# Serum lipids and acylcarnitines in multiparous and primiparous Simmental dairy cows across a grain-feeding challenge

First-calving (primiparous) and older (multiparous) Simmental dairy cows in early lactation were fed a moderate-grain diet and then switched to a high-grain diet that promotes rumen acidosis. Half of the cows in each parity group received a mineral-based endotoxin binder in the feed, and the rest received no additive. Serum from several sampling days was analysed by flow-injection tandem MS for acylcarnitines, phosphatidylcholines, sphingomyelins, ceramides, cholesteryl esters and glycerides. Carnitine carries long-chain fatty acids into mitochondria for oxidation, and its acyl esters reflect fatty acid mobilisation and oxidation.

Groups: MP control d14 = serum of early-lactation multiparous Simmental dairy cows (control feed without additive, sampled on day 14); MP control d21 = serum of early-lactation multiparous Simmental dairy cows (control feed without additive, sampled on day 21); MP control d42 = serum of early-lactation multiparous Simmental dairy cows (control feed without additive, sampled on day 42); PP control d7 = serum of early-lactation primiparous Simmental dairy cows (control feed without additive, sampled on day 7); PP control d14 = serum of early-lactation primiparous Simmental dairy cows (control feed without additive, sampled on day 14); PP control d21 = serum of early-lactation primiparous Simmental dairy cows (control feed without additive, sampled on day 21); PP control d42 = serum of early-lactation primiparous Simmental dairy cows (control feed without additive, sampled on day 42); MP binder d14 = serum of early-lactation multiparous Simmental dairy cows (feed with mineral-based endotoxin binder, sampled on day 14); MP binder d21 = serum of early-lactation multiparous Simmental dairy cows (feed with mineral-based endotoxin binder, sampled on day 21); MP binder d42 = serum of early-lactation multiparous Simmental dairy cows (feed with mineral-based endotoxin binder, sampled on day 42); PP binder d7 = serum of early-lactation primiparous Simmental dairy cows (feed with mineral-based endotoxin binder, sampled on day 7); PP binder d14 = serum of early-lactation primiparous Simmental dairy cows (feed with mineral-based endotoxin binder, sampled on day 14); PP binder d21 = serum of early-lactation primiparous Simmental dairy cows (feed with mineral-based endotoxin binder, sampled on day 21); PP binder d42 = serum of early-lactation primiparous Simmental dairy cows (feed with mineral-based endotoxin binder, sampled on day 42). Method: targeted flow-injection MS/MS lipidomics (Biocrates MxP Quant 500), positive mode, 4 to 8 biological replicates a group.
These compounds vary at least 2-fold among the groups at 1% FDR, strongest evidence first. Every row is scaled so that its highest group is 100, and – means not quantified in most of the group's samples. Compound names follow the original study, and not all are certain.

| Molecule | MP control d14 | MP control d21 | MP control d42 | PP control d7 | PP control d14 | PP control d21 | PP control d42 | MP binder d14 | MP binder d21 | MP binder d42 | PP binder d7 | PP binder d14 | PP binder d21 | PP binder d42 |
| --- | --- | --- | --- | --- | --- | --- | --- | --- | --- | --- | --- | --- | --- | --- |
| PC 38:1 | 84 | 61 | 49 | 78 | 74 | 52 | 44 | 93 | 81 | 33 | 100 | 88 | 68 | 38 |
| Carnitine | 46 | 47 | 55 | 82 | 75 | 80 | 96 | 40 | 49 | 60 | 75 | 70 | 66 | 100 |
| PC 38:0 | 79 | 66 | 56 | 82 | 81 | 57 | 63 | 68 | 57 | 43 | 100 | 89 | 74 | 52 |
| CAR 3:0 | 35 | 45 | 40 | 55 | 67 | 100 | 71 | 40 | 42 | 40 | 46 | 56 | 69 | 71 |
| CAR 2:0 | 55 | 48 | 52 | 85 | 67 | 54 | 61 | 42 | 41 | 44 | 100 | 64 | 64 | 70 |
| CAR 4:0 | 57 | 62 | 59 | 94 | 87 | 100 | 96 | 45 | 59 | 60 | 78 | 78 | 80 | 75 |

Free carnitine and the short-chain acylcarnitines C2, C3 and C4 are generally higher in primiparous cows than in multiparous cows, in both feed groups. The phosphatidylcholines PC 38:1 and PC 38:0 tend to fall from early to late sampling days in most groups.